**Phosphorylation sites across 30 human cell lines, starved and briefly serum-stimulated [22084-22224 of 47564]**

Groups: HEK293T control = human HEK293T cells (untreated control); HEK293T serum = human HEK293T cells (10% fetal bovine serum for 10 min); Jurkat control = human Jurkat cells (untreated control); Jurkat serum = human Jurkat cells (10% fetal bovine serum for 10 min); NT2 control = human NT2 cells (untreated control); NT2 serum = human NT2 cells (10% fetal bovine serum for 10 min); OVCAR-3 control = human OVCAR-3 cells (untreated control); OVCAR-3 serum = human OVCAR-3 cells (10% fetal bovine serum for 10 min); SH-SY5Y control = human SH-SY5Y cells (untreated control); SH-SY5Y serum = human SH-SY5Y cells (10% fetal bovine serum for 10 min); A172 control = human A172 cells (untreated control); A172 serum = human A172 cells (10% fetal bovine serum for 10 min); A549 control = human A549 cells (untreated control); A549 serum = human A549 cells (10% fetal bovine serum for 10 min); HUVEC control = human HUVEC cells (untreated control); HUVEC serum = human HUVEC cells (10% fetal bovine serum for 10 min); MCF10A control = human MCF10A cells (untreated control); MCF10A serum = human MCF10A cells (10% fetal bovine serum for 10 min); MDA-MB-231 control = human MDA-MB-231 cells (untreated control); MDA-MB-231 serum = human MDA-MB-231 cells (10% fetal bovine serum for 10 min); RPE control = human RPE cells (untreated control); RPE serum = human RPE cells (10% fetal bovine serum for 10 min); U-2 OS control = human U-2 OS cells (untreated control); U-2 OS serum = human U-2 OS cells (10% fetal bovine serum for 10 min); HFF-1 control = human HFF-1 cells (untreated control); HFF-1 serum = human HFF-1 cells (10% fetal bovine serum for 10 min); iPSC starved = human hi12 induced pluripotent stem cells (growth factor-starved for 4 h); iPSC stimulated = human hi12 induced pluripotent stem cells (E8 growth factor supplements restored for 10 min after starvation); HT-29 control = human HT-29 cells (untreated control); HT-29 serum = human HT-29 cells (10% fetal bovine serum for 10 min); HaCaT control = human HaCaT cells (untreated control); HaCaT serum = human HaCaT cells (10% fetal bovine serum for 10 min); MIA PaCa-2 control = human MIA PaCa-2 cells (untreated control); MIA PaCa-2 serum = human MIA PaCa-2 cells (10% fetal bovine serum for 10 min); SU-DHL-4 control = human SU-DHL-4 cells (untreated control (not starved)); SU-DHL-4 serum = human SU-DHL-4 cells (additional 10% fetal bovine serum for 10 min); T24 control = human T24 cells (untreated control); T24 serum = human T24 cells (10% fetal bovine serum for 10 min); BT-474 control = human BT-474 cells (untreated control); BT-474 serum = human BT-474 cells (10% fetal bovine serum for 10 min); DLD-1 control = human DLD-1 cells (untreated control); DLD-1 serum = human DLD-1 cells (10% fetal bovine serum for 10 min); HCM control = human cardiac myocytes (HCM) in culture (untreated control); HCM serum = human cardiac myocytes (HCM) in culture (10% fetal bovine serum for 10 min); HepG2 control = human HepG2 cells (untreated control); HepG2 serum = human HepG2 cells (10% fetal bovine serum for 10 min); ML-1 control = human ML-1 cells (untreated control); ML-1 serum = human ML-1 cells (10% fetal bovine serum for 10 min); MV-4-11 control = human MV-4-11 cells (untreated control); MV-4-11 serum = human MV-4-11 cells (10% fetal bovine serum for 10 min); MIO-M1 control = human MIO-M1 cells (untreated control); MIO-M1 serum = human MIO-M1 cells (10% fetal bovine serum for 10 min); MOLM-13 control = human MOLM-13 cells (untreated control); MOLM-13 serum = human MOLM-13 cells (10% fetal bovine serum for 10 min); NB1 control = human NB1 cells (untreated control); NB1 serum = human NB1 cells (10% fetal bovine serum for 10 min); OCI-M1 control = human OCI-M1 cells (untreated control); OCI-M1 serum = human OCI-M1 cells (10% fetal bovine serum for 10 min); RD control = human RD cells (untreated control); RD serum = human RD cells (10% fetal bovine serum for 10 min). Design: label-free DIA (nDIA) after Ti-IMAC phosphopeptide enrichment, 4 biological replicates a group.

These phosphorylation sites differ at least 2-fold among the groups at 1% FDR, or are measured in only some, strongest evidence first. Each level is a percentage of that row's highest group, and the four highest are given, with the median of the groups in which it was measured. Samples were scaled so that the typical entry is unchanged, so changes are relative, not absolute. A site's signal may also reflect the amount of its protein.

ARHGEF5 S1139 [Q12774]: BT-474 serum (100), OVCAR-3 control (70), BT-474 control (58), HT-29 control (46), median of 16 (18); ATF7IP S474 [Q6VMQ6]: NT2 control (100), OVCAR-3 control (34), SH-SY5Y control (28), HEK293T control (24), median of 18 (10); KRT8 S251 [P05787]: HepG2 control (100), HepG2 serum (85), ML-1 control (30), iPSC starved (29), median of 18 (14); MBD1 S311 [Q9UIS9]: SU-DHL-4 serum (100), MV-4-11 serum (81), MCF10A serum (69), U-2 OS serum (66), median of 34 (24); DAAM2 S1052 [Q86T65]: HFF-1 serum (100), HCM serum (87), HFF-1 control (65), HCM control (61), median of 14 (18); NFIL3 S210 [Q16649]: HepG2 serum (100), HepG2 control (93), Jurkat serum (91), Jurkat control (85), median of 34 (30); SIT1 S83 [Q9Y3P8]: Jurkat serum (100), Jurkat control (81), SU-DHL-4 serum (46), SU-DHL-4 control (32), median of 6 (32); FCHO1 S523 [O14526]: MV-4-11 serum (100), MV-4-11 control (96), MOLM-13 serum (81), MOLM-13 control (79), median of 16 (15); NET1 S508 [Q7Z628]: OCI-M1 control (100), OCI-M1 serum (80), NT2 serum (55), HEK293T serum (53), median of 24 (14); NBEAL2 S759 [Q6ZNJ1]: BT-474 control (100), MCF10A serum (87), DLD-1 control (83), OCI-M1 control (78), median of 48 (34); RTN4 S15 [Q9NQC3]: HUVEC control (100), HFF-1 control (96), HUVEC serum (96), RPE control (81), median of 60 (26); AKIRIN2 S21 [Q53H80]: iPSC stimulated (100), iPSC starved (99), HEK293T serum (87), NT2 serum (86), median of 60 (35).
FMN1 S168 [Q68DA7]: NB1 serum (100), NB1 control (59), MIO-M1 serum (30), OCI-M1 control (8), median of 14 (3); WDR4 S47 [P57081]: SU-DHL-4 control (100), MOLM-13 serum (87), MOLM-13 control (80), SU-DHL-4 serum (60), median of 10 (11); SYNJ1 S1049 [O43426]: A172 serum (100), A172 control (96), Jurkat control (92), Jurkat serum (83), median of 6 (83); KDM3B S798 [Q7LBC6]: MIA PaCa-2 serum (100), T24 serum (94), MV-4-11 control (94), MV-4-11 serum (87), median of 60 (24); CTDSP2 S55 [O14595]: DLD-1 serum (100), DLD-1 control (74), NT2 control (58), MV-4-11 serum (54), median of 36 (28); ZDHHC5 S432 [Q9C0B5]: A549 serum (100), HFF-1 control (95), MCF10A serum (82), A549 control (80), median of 60 (44); MAP2K2 T394 [P36507]: MIA PaCa-2 serum (100), MIA PaCa-2 control (80), HFF-1 serum (60), HFF-1 control (49), median of 60 (24); SAFB2 S886 [Q14151]: MV-4-11 control (100), HEK293T serum (87), MV-4-11 serum (76), SH-SY5Y serum (56), median of 36 (19); ENO1 S79 [P06733]: ML-1 serum (100), ML-1 control (97), HepG2 serum (67), MV-4-11 serum (66), median of 60 (27); SYNPO T746 [Q8N3V7]: HUVEC serum (100), HUVEC control (88), ML-1 serum (66), U-2 OS control (59), median of 20 (21); PABIR2 S58 [Q7Z309]: DLD-1 serum (100), HaCaT serum (93), DLD-1 control (93), HaCaT control (87), median of 60 (35); SPTBN1 S2165 [Q01082]: HepG2 control (100), DLD-1 control (86), HepG2 serum (84), HCM serum (77), median of 56 (25).
CDK11A S65 [Q9UQ88]: MOLM-13 control (100), MOLM-13 serum (78), MV-4-11 control (63), MV-4-11 serum (56), median of 60 (13); SUCO S1081 [Q9UBS9]: NT2 control (100), RPE serum (70), NT2 serum (69), HT-29 serum (69), median of 44 (19); RAB11FIP2 S185 [Q7L804]: HFF-1 control (100), RPE control (98), A172 serum (84), A172 control (78), median of 30 (32); SRRM2 S1854 [Q9UQ35]: HEK293T control (100), HEK293T serum (56), T24 serum (50), RD control (45), median of 60 (25); RAB1B Y5 [Q9H0U4]: MOLM-13 control (100), MOLM-13 serum (94), MV-4-11 serum (85), MV-4-11 control (72), median of 16 (18); ATP5F1A S65 [P25705]: MCF10A control (100), MCF10A serum (73), A549 serum (56), RPE control (47), median of 26 (20); RPLP0 T163 [P05388]: MCF10A control (100), RD control (78), MCF10A serum (70), RPE control (68), median of 58 (27); TBL2 S340 [Q9Y4P3]: MIO-M1 control (100), MIA PaCa-2 serum (96), MIA PaCa-2 control (93), ML-1 control (78), median of 30 (33); HSPH1 S773 [Q92598]: SU-DHL-4 control (100), MOLM-13 serum (80), MOLM-13 control (66), SU-DHL-4 serum (36), median of 12 (13); TRIM28 S473 [Q13263]: MIA PaCa-2 serum (100), HT-29 serum (95), HCM serum (94), OCI-M1 serum (90), median of 60 (42); TMC7 S89 [Q7Z402]: HT-29 control (100), HT-29 serum (94), HepG2 serum (46), HepG2 control (42), median of 10 (6); EXOC1 S473 [Q9NV70]: HFF-1 control (100), HCM control (82), HFF-1 serum (76), HaCaT control (68), median of 56 (31).
HACL1 S4 [Q9UJ83]: HEK293T control (100), MIA PaCa-2 control (56), MIA PaCa-2 serum (56), HT-29 serum (43), median of 14 (20); MAPT S516 [P10636]: NB1 control (100), NB1 serum (37), HEK293T control (19), BT-474 control (16), median of 18 (7); BRPF3 S26 [Q9ULD4]: NT2 control (100), Jurkat control (95), HepG2 serum (89), HEK293T control (81), median of 40 (34); RAF1 S497 [P04049]: A172 serum (100), NB1 control (99), NB1 serum (96), A172 control (94), median of 26 (41); RNF19A S40 [Q9NV58]: A549 control (100), A549 serum (88), HCM control (77), HCM serum (75), median of 28 (24); PHF8 T1007 [Q9UPP1]: HepG2 serum (100), HepG2 control (98), BT-474 control (95), BT-474 serum (90), median of 60 (35); RBMX2 S314 [Q9Y388]: Jurkat control (100), Jurkat serum (90), SU-DHL-4 control (86), SH-SY5Y control (84), median of 20 (25); SH3PXD2B Y508 [A1X283]: RPE serum (100), A172 serum (88), HFF-1 control (78), HFF-1 serum (73), median of 36 (16); ANK3 S810 [Q12955]: OCI-M1 serum (100), OCI-M1 control (100), HCM control (52), A172 control (40), median of 8 (39); IRS2 S985 [Q9Y4H2]: HFF-1 control (100), OVCAR-3 control (91), A549 control (71), OVCAR-3 serum (61), median of 28 (18); FLNC S1966 [Q14315]: HFF-1 control (100), HFF-1 serum (44), U-2 OS control (19), RD control (18), median of 14 (9); HDGFL2 S652 [Q7Z4V5]: SU-DHL-4 control (100), SU-DHL-4 serum (98), SH-SY5Y control (83), SH-SY5Y serum (78), median of 60 (37).
HIVEP1 S687 [P15822]: A172 control (100), SH-SY5Y control (43), Jurkat serum (39), Jurkat control (28), median of 20 (7); MYBL2 T518 [P10244]: NB1 serum (100), MOLM-13 serum (46), MV-4-11 control (37), SH-SY5Y serum (35), median of 38 (8); ERCC6L T797 [Q2NKX8]: iPSC stimulated (100), OVCAR-3 serum (90), MDA-MB-231 serum (87), iPSC starved (81), median of 18 (45); FLNB S537 [O75369]: HUVEC control (100), HUVEC serum (91), MV-4-11 serum (34), MV-4-11 control (14), median of 16 (5); SRSF8 S26 [Q9BRL6]: HEK293T control (100), Jurkat control (99), Jurkat serum (91), HEK293T serum (65), median of 30 (11); PEAK1 Y598 [Q9H792]: HCM control (100), HCM serum (46), HFF-1 serum (36), ML-1 control (32), median of 20 (8); ZC3H11A S108 [O75152]: Jurkat control (100), Jurkat serum (99), HepG2 serum (95), HepG2 control (85), median of 60 (43); VIM S5 [P08670]: MIA PaCa-2 serum (100), MIA PaCa-2 control (49), HFF-1 control (32), MDA-MB-231 control (25), median of 22 (6); MAVS S373 [Q7Z434]: T24 serum (100), MCF10A serum (74), HepG2 serum (69), HCM serum (63), median of 24 (14); SOWAHC S213 [Q53LP3]: HepG2 control (100), HepG2 serum (83), HFF-1 control (78), HT-29 control (73), median of 50 (28); ANAPC1 S341 [Q9H1A4]: OCI-M1 control (100), OCI-M1 serum (99), iPSC stimulated (89), Jurkat serum (85), median of 28 (51); ILDR2 S636 [Q71H61]: ML-1 control (100), ML-1 serum (90), U-2 OS control (68), U-2 OS serum (52), median of 10 (16).
ARHGAP10 S600 [A1A4S6]: HFF-1 control (100), HFF-1 serum (44), HCM control (25), HCM serum (11), median of 16 (3); KRT78 S4 [Q8N1N4]: MIO-M1 serum (100), MIO-M1 control (94), T24 control (56), A172 serum (53), median of 14 (46); IMPDH2 S416 [P12268]: NT2 control (100), NT2 serum (84), HEK293T control (76), HaCaT serum (72), median of 60 (40); CDYL S201 [Q9Y232]: MOLM-13 control (100), OCI-M1 control (75), MOLM-13 serum (73), OCI-M1 serum (57), median of 60 (38); RAB3GAP2 S544 [Q9H2M9]: MDA-MB-231 serum (100), MDA-MB-231 control (61), iPSC starved (41), OCI-M1 control (35), median of 30 (8); ZBTB40 S190 [Q9NUA8]: Jurkat serum (100), Jurkat control (92), HEK293T serum (89), NT2 serum (81), median of 60 (39); MOCS3 S47 [O95396]: HaCaT serum (100), HT-29 control (91), OVCAR-3 control (89), HT-29 serum (88), median of 56 (22); ACBD3 S43 [Q9H3P7]: MCF10A serum (100), HCM serum (96), HFF-1 serum (94), MCF10A control (93), median of 60 (37); CCNL1 S355 [Q9UK58]: SH-SY5Y control (100), SH-SY5Y serum (53), T24 serum (42), HEK293T control (39), median of 32 (11); FAM53C S122 [Q9NYF3]: MIA PaCa-2 serum (100), MIA PaCa-2 control (77), HFF-1 serum (69), HFF-1 control (60), median of 60 (29); SEMA6A S924 [Q9H2E6]: NT2 control (100), NT2 serum (99), iPSC starved (69), iPSC stimulated (62), median of 10 (5); WIZ S1155 [O95785]: BT-474 serum (100), SH-SY5Y serum (64), BT-474 control (58), HEK293T serum (43), median of 18 (16).
CLMN S907 [Q96JQ2]: MCF10A control (100), MCF10A serum (91), BT-474 serum (72), BT-474 control (71), median of 16 (33); ARID1A S1352 [O14497]: MV-4-11 control (100), MV-4-11 serum (98), SH-SY5Y control (82), MOLM-13 serum (55), median of 14 (43); SETD5 S829 [Q9C0A6]: MOLM-13 serum (100), OCI-M1 serum (96), OCI-M1 control (96), Jurkat serum (95), median of 30 (17); FAM50A S276 [Q14320]: OCI-M1 serum (100), OCI-M1 control (78), HEK293T serum (65), Jurkat control (56), median of 14 (20); RGPD4 S1535 [Q7Z3J3]: OVCAR-3 serum (100), OVCAR-3 control (46), NT2 serum (24), NT2 control (22), median of 30 (8); RFX7 S322 [Q2KHR2]: NB1 serum (100), SU-DHL-4 control (99), SU-DHL-4 serum (93), HT-29 serum (87), median of 60 (52); CLSPN S839 [Q9HAW4]: iPSC stimulated (100), U-2 OS control (82), OCI-M1 control (64), U-2 OS serum (60), median of 30 (16); MYO9B S1354 [Q13459]: HFF-1 control (100), HFF-1 serum (96), HCM serum (69), MIO-M1 serum (65), median of 60 (22); ARNT S77 [P27540]: MIA PaCa-2 control (100), MIA PaCa-2 serum (91), OVCAR-3 control (79), HaCaT control (69), median of 20 (21); MTMR3 S975 [Q13615]: MIO-M1 serum (100), HCM serum (97), MCF10A serum (97), ML-1 serum (95), median of 42 (37); ABTB3 S65 [A6QL63]: A549 serum (100), Jurkat serum (89), MCF10A serum (80), NB1 serum (75), median of 18 (8); CDC42EP1 S180 [Q00587]: HUVEC control (100), MIO-M1 serum (74), HUVEC serum (55), RPE control (53), median of 24 (9).
PEX14 S232 [O75381]: HCM serum (100), U-2 OS control (88), U-2 OS serum (86), BT-474 control (76), median of 50 (15); CDK12 T57 [Q9NYV4]: HepG2 control (100), BT-474 control (95), BT-474 serum (94), MIA PaCa-2 serum (89), median of 60 (34); RPL31 S15 [P62899]: SU-DHL-4 control (100), SU-DHL-4 serum (81), MCF10A serum (62), Jurkat control (60), median of 36 (30); RNF214 S530 [Q8ND24]: OVCAR-3 control (100), HFF-1 serum (98), HFF-1 control (98), HCM serum (92), median of 26 (33); SHROOM2 S116 [Q13796]: HUVEC control (100), HUVEC serum (86), BT-474 control (21), DLD-1 control (18), median of 16 (7); SETD5 T855 [Q9C0A6]: NB1 serum (100), SH-SY5Y serum (93), SH-SY5Y control (84), NB1 control (80), median of 60 (32); SETD5 S852 [Q9C0A6]: NB1 serum (100), SH-SY5Y serum (93), SH-SY5Y control (84), NB1 control (80), median of 60 (32); PRP4K S8 [Q13523]: MIA PaCa-2 serum (100), MIA PaCa-2 control (91), SU-DHL-4 serum (68), SH-SY5Y control (51), median of 20 (16); SH3BP4 S877 [Q9P0V3]: BT-474 serum (100), A172 control (98), A172 serum (97), BT-474 control (80), median of 42 (10); PTPRC S659 [P08575]: Jurkat serum (100), Jurkat control (87), MV-4-11 control (82), SU-DHL-4 control (46), median of 10 (41); NFX1 S50 [Q12986]: Jurkat serum (100), Jurkat control (92), MV-4-11 serum (80), MV-4-11 control (79), median of 60 (42); MAP7D1 S460 [Q3KQU3]: MIO-M1 control (100), MIO-M1 serum (94), RD control (92), RD serum (80), median of 60 (41).
RANBP9 S483 [Q96S59]: MOLM-13 serum (100), MOLM-13 control (95), MDA-MB-231 serum (88), OCI-M1 serum (82), median of 60 (36); HSPA9 S164 [P38646]: MCF10A control (100), MCF10A serum (80), iPSC stimulated (60), ML-1 control (38), median of 18 (8); MOSPD2 S283 [Q8NHP6]: MIA PaCa-2 serum (100), HFF-1 serum (89), A172 serum (87), HFF-1 control (87), median of 52 (25); TCOF1 S156 [Q13428]: HEK293T control (100), A549 control (86), A549 serum (83), U-2 OS control (77), median of 60 (43); RBM12B S391 [Q8IXT5]: OCI-M1 control (100), OCI-M1 serum (85), SU-DHL-4 control (68), SU-DHL-4 serum (63), median of 40 (29); DDX3Y Y264 [O15523]: HepG2 control (100), HEK293T control (71), HepG2 serum (69), Jurkat serum (55), median of 30 (8); TRIM28 T541 [Q13263]: BT-474 serum (100), iPSC stimulated (70), iPSC starved (60), MIA PaCa-2 serum (59), median of 60 (22); ELF2 S344 [Q15723]: SU-DHL-4 control (100), SU-DHL-4 serum (69), HaCaT control (24), HaCaT serum (19), median of 16 (2); PHF2 S647 and/or T654 [O75151]: DLD-1 serum (100), MV-4-11 serum (91), NB1 serum (90), MV-4-11 control (84), median of 30 (37); PRRC2B S1224 [Q5JSZ5]: NB1 serum (100), NB1 control (87), MIA PaCa-2 serum (75), MIA PaCa-2 control (65), median of 44 (22); AHNAK S4953 [Q09666]: HFF-1 control (100), BT-474 control (79), A172 control (63), U-2 OS serum (56), median of 20 (31); FES S64 [P07332]: MV-4-11 serum (100), MOLM-13 control (96), MOLM-13 serum (88), MV-4-11 control (83), median of 10 (5).
ANK2 S2693 [Q01484]: NB1 control (100), NB1 serum (51), SH-SY5Y control (11), OVCAR-3 control (9), median of 8 (6); STK11IP S482 [Q8N1F8]: Jurkat control (100), Jurkat serum (91), HEK293T control (56), SH-SY5Y control (38), median of 14 (16); HNRNPF S203 [P52597]: OCI-M1 control (100), OCI-M1 serum (91), SU-DHL-4 control (72), SU-DHL-4 serum (59), median of 16 (22); AMOTL2 S667 [Q9Y2J4]: HFF-1 control (100), HT-29 control (97), MIO-M1 control (88), MIA PaCa-2 control (86), median of 48 (38); ANKS3 S225 [Q6ZW76]: A549 control (100), A549 serum (98), RPE control (70), HFF-1 serum (60), median of 26 (27); RPUSD1 S271 [Q9UJJ7]: HaCaT serum (100), HaCaT control (92), A172 control (73), T24 control (67), median of 60 (18); RFX7 T988 [Q2KHR2]: OCI-M1 serum (100), NB1 serum (94), MV-4-11 serum (91), MV-4-11 control (90), median of 60 (41); AXL S884 [P30530]: MIO-M1 control (100), MIO-M1 serum (69), A172 control (65), A549 control (63), median of 20 (36); ARAP1 S91 [Q96P48]: OCI-M1 serum (100), OCI-M1 control (81), DLD-1 serum (41), DLD-1 control (30), median of 20 (10); YTHDF2 S238 [Q9Y5A9]: Jurkat control (100), SH-SY5Y control (81), iPSC stimulated (72), SH-SY5Y serum (66), median of 22 (32); SF3B2 T201 [Q13435]: MIO-M1 serum (100), MIO-M1 control (72), MOLM-13 serum (67), OCI-M1 serum (66), median of 24 (8); HSD17B4 S398 [P51659]: MCF10A serum (100), HCM control (90), MCF10A control (88), HepG2 serum (49), median of 16 (24).
AHNAK2 S2635 [Q8IVF2]: HCM control (100), HCM serum (31), HaCaT control (22), RPE control (15), median of 26 (5); DUSP4 S345 [Q13115]: NB1 control (100), RD serum (97), RD control (91), MCF10A control (76), median of 30 (9); ZC3H3 S408 [Q8IXZ2]: BT-474 serum (100), BT-474 control (92), SU-DHL-4 control (85), HT-29 control (83), median of 60 (50); TNIP1 S77 [Q15025]: MCF10A serum (100), MCF10A control (57), MIA PaCa-2 control (33), RD control (11), median of 6 (11); LIMA1 S4 [Q9UHB6]: HT-29 serum (100), HaCaT control (96), HT-29 control (86), HaCaT serum (84), median of 18 (10); UNC13B S231 [O14795]: HUVEC serum (100), NT2 control (40), NT2 serum (40), MIO-M1 serum (21), median of 36 (3); SLC2A1 S475 [P11166]: HepG2 control (100), DLD-1 control (98), DLD-1 serum (97), HepG2 serum (91), median of 18 (38); CAMSAP2 S416 [Q08AD1]: MCF10A serum (100), NB1 serum (100), HUVEC serum (85), A172 serum (80), median of 50 (32); FDX1 S159 [P10109]: HaCaT serum (100), HEK293T control (92), HaCaT control (81), MCF10A control (79), median of 30 (18); WIZ S1012 [O95785]: BT-474 serum (100), NT2 control (84), BT-474 control (70), NT2 serum (63), median of 60 (28); WIZ S1017 [O95785]: BT-474 serum (100), NT2 control (84), BT-474 control (70), NT2 serum (63), median of 60 (28); TRIM24 T101 [O15164]: iPSC stimulated (100), iPSC starved (81), MV-4-11 serum (45), HepG2 serum (40), median of 18 (31).
GTPBP4 S63 [Q9BZE4]: OCI-M1 control (100), OCI-M1 serum (96), MOLM-13 serum (70), MOLM-13 control (55), median of 10 (18); GBF1 Y1317 [Q92538]: A172 serum (100), A172 control (81), HUVEC control (50), DLD-1 control (43), median of 32 (22); CDC5L T396 [Q99459]: iPSC stimulated (100), iPSC starved (83), OVCAR-3 control (55), OVCAR-3 serum (55), median of 60 (35); CCAR2 S478 [Q8N163]: MOLM-13 control (100), U-2 OS serum (83), MOLM-13 serum (71), U-2 OS control (60), median of 12 (32); CDC42BPA S1729 [Q5VT25]: HUVEC control (100), HUVEC serum (97), HFF-1 control (76), HFF-1 serum (63), median of 24 (6); STRADA S54 [Q7RTN6]: HUVEC control (100), A172 serum (71), RPE control (60), MDA-MB-231 control (42), median of 30 (10); PSMA6 S17 [P60900]: OVCAR-3 serum (100), OVCAR-3 control (90), BT-474 serum (43), Jurkat serum (43), median of 26 (17); CAMK2B T306 [Q13554]: HCM control (100), HCM serum (97), HFF-1 control (29), HFF-1 serum (19), median of 16 (3); SAMD1 S261 [Q6SPF0]: OCI-M1 control (100), OCI-M1 serum (78), HaCaT serum (70), HT-29 control (59), median of 38 (10).